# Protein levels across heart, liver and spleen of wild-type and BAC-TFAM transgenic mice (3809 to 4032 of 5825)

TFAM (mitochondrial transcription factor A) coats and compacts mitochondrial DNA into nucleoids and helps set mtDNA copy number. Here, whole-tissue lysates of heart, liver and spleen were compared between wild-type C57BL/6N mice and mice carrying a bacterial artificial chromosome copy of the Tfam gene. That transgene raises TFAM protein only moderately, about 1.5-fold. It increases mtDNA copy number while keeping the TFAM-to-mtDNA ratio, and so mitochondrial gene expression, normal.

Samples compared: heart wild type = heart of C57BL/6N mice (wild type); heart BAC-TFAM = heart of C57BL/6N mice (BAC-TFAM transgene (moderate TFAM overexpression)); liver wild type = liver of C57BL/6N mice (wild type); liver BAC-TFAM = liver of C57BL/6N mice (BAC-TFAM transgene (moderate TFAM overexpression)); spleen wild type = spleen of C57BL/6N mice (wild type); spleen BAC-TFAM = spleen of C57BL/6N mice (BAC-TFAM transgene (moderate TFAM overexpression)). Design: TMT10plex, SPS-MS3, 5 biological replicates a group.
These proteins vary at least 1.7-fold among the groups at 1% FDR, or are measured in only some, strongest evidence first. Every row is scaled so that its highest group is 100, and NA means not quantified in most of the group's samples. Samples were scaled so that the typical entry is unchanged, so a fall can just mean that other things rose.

gene	heart wild type	heart BAC-TFAM	liver wild type	liver BAC-TFAM	spleen wild type	spleen BAC-TFAM
Eng	93	80	40	38	100	95
Skic3	32	35	94	100	36	35
Ambra1	NA	NA	28	29	99	100
Smap	100	68	24	25	53	49
Lurap1l	NA	NA	100	90	26	23
Ppm1g	36	36	38	37	96	100
Gosr2	31	31	100	76	39	44
Cenpp	100	81	NA	NA	23	26
Cggbp1	27	32	57	64	100	99
Szrd1	33	36	99	100	87	79
Exoc1	30	33	50	53	99	100
Wdfy1	56	68	25	26	95	100
Bclaf1	45	46	37	36	100	97
Ighv4-1	18	23	89	100	33	44
Igkv6-13	85	100	21	28	82	87
Nup98	52	52	41	39	98	100
Alad	24	29	76	100	27	20
Pabpc1	33	32	100	71	66	62
Mindy1	NA	NA	100	90	26	27
Arhgap42	NA	NA	99	100	30	36
Rnf2	NA	NA	29	27	100	98
Pyurf	100	98	NA	NA	20	23
Drap1	26	33	20	21	85	100
Pdcd10	40	40	43	46	97	100
Bloc1s5	29	30	98	100	66	67
Naglu	22	29	100	92	26	36
Gnas	99	100	39	35	76	80
Rab5b	31	31	69	68	100	98
Top2b	38	39	39	40	93	100
Ear1	NA	NA	12	20	72	100
Arl6ip5	48	61	74	100	12	16
Ppp6r3	33	31	47	51	100	98
Tkt	35	32	100	99	43	39
Rps6ka1	NA	NA	26	29	100	97
Max	23	15	27	36	94	100
Rprd1b	29	29	35	33	100	97
Dimt1	NA	NA	25	33	87	100
Tuba1c	37	28	40	40	100	93
Dr1	28	30	45	49	100	95
Gtf2i	82	100	32	31	39	42
Eipr1	NA	NA	22	23	86	100
Arpc1a	96	100	96	93	27	30
Ube4a	29	35	100	81	71	70
Cuedc2	100	75	NA	NA	25	27
Mphosph10	NA	NA	35	31	100	96
Chmp1b1	26	24	31	27	100	87
Chordc1	42	42	100	91	34	34
Itih2	90	90	90	100	35	34
Tasor2	NA	NA	100	92	11	12
Uchl5	53	54	100	94	42	40
Ankrd40	45	42	100	91	31	30
Tpt1	100	97	34	36	22	25
Nop58	28	31	73	77	89	100
Dock4	NA	NA	100	94	36	34
Lamtor2	100	97	29	34	35	40
Mast3	NA	NA	100	93	26	26
Pmm2	52	51	100	100	38	37
Psmd8	18	28	73	100	17	18
Bles03	26	30	57	66	82	100
Slc25a11	69	100	49	58	14	17
Lin7c	99	100	43	38	32	36
Ppp1ca	74	84	75	100	19	18
Tef	22	23	94	100	33	42
Cfp	46	23	19	22	93	100
Leng1	99	94	40	35	97	100
R3hcc1l	38	40	79	73	100	99
Tmed10	44	45	27	28	84	100
U2surp	35	39	95	100	91	92
Nhlrc2	100	98	76	71	32	32
Rbm26	40	42	72	67	99	100
Cops3	100	98	81	88	38	39
Rrp1b	32	32	66	55	100	94
Q8BGC1	NA	NA	20	26	90	100
Epdr1	100	86	33	30	70	63
Cbr3	50	39	31	32	100	88
M6pr	28	29	90	100	44	52
Tbcel	31	31	99	100	58	51
Col1a2	100	54	31	25	19	20
Nos3	97	100	NA	NA	32	29
Igtp	19	17	96	100	18	21
Zw10	28	32	94	100	87	85
Kri1	NA	NA	29	31	93	100
Dcun1d1	37	37	100	86	29	28
Frmd4b	NA	NA	25	25	100	82
Ythdc1	34	32	31	31	100	94
Psma5	48	47	94	100	36	37
Vps4a	100	95	85	69	35	33
Srsf4	41	41	100	93	45	40
Parp1	34	38	45	47	91	100
Serpinb9	18	26	44	58	100	89
Numb	41	37	100	98	36	37
Tagln2	100	100	36	31	85	77
Rpl18a	30	21	100	87	27	23
Gtf2a1	NA	NA	25	33	99	100
Sgk3	23	33	NA	NA	81	100
Timm9	100	98	46	43	33	33
Znf148	32	38	61	63	96	100
Cd38	NA	NA	8	6	100	79
Casz1	85	100	NA	NA	31	26
Fgd5	95	100	35	36	69	61
RTRAF	96	100	47	39	33	34
Zmym3	NA	NA	29	30	100	93
Psmg4	27	25	33	35	100	88
Elob	45	49	100	99	33	34
Vps8	NA	NA	37	34	96	100
Stt3a	NA	NA	96	100	25	22
Dnttip2	NA	NA	36	33	100	100
Lgals1	100	86	20	30	39	42
Supt4h1b/Supt4h1a	28	24	35	33	100	83
Ercc6	NA	NA	27	24	100	98
Tdp2	NA	NA	23	35	100	98
Nat9	40	41	100	95	48	47
Rps29	35	25	21	20	100	83
Uba7	32	20	41	42	91	100
Arhgap27	34	34	NA	NA	85	100
Nif3l1	100	93	21	26	71	81
Tgs1	NA	NA	39	34	100	99
Vtn	62	52	100	87	28	30
Set	33	30	53	44	93	100
Atpaf2	50	100	72	95	7	7
Vapa	99	100	35	30	77	87
Vti1b	35	35	99	100	38	39
Snx24	NA	NA	77	100	22	24
Rtcb	46	45	100	94	42	44
Crtc3	38	35	88	69	94	100
Phactr4	37	37	100	97	66	59
Dis3l2	37	41	88	100	65	63
Psmc1	75	77	100	97	46	46
Camsap2	23	22	31	28	100	84
Wars1	89	100	32	32	47	62
Oxnad1	100	90	26	26	NA	NA
Gigyf2	32	33	100	77	87	87
Klc4	49	51	100	95	41	40
Npm1	28	31	37	36	100	89
Ybx3	84	100	35	41	21	23
Hnrnpul2	53	56	36	42	88	100
Sf3a2	39	41	37	34	100	92
Esyt2	39	39	37	38	100	97
Ppp1r14a	90	100	22	22	57	70
Clu	99	100	43	28	38	33
Aagab	97	100	41	31	89	94
Pkn2	17	17	89	100	48	48
rp9	39	33	68	64	100	100
Ppp4r3b	60	61	97	100	34	32
Elp5	89	100	31	34	74	75
Brd4	58	61	37	35	92	100
Drg2	98	100	79	83	35	41
Pign	NA	NA	22	22	96	100
Edem3	NA	NA	96	100	28	27
Cers2	NA	NA	100	100	26	30
Ppp1r8	39	41	46	43	98	100
Eif1	82	100	57	52	30	31
Idnk	33	40	100	93	34	33
Nt5c2	64	100	11	18	24	22
Efl1	30	32	89	100	56	55
Igfbp5	100	81	37	36	29	34
Prrc2c	39	36	79	77	100	95
Galk2	42	26	25	29	100	100
Slit3	100	97	34	53	19	19
Lemd2	100	70	21	24	67	66
Ilkap	47	42	30	29	96	100
Col2a1	NA	NA	100	77	19	19
Phyhd1	84	100	87	95	31	31
Otud5	NA	NA	23	25	100	91
Ralgapb	100	100	17	18	48	50
Atxn2	97	86	100	83	40	35
Kdm2b	NA	NA	16	22	94	100
Psmb1	38	36	43	43	90	100
Il1rap	100	74	64	63	25	26
RO60	85	100	NA	NA	20	23
Uba2	64	61	35	35	95	100
Whamm	NA	NA	99	100	31	28
Rabgap1l	NA	NA	25	23	100	92
Mplkip	NA	NA	100	84	25	26
Ttc1	65	71	100	94	31	32
Mitd1	NA	NA	29	31	100	97
Gatm	NA	NA	24	32	94	100
Rfxap	31	36	NA	NA	98	100
Rpl11	54	49	94	100	32	31
Cyp2b9	6	10	72	100	NA	NA
Usf1	37	35	31	27	100	98
Arhgap5	47	51	100	93	47	44
2310009B15Rik	100	90	25	23	NA	NA
Usp3	NA	NA	28	29	78	100
Scaper	98	100	NA	NA	37	38
Cdh5	100	85	48	50	38	34
Lactb	40	52	100	93	34	35
Zng1	81	100	31	35	31	32
Spp2	100	63	48	55	14	17
Oxld1	98	99	93	100	30	36
Tinagl1	81	77	37	36	100	88
Sytl4	25	22	NA	NA	88	100
Brd3	50	41	32	32	85	100
Specc1l	37	39	100	83	54	54
Dnajb5	100	98	NA	NA	16	24
Noc4l	NA	NA	26	28	86	100
Bsg	100	87	49	38	25	24
Rtf2	NA	NA	20	20	100	95
Hbs1l	74	77	100	100	44	40
Abcg2	24	23	100	81	34	30
Pip5k1a	53	51	28	28	100	97
Hspa13	34	38	100	91	72	72
Atp6ap1	30	31	100	100	60	60
Cct7	100	99	57	63	46	43
Usp47	39	49	98	100	53	52
Diaph1	37	39	82	85	93	100
Fubp1	97	100	47	43	92	97
Drg1	52	53	44	43	100	92
Fabp5	43	42	100	91	32	37
Rcor3	98	100	NA	NA	22	24
Psma3	73	89	92	100	28	28
Bms1	NA	NA	34	34	100	89
Cfh	100	88	31	34	36	37
Lgmn	37	37	74	86	100	92
C6	NA	NA	100	99	13	12
Psmc6	82	82	100	98	45	48
Thumpd2	NA	NA	31	20	95	100
Nos1ap	NA	NA	100	95	24	25
Os9	NA	NA	100	89	32	34
Taf9b	28	30	NA	NA	92	100
Slc16a1	91	100	32	36	20	19
Ilvbl	28	26	72	100	24	33
Ppcdc	29	20	22	22	100	87
Aifm2	15	16	92	100	NA	NA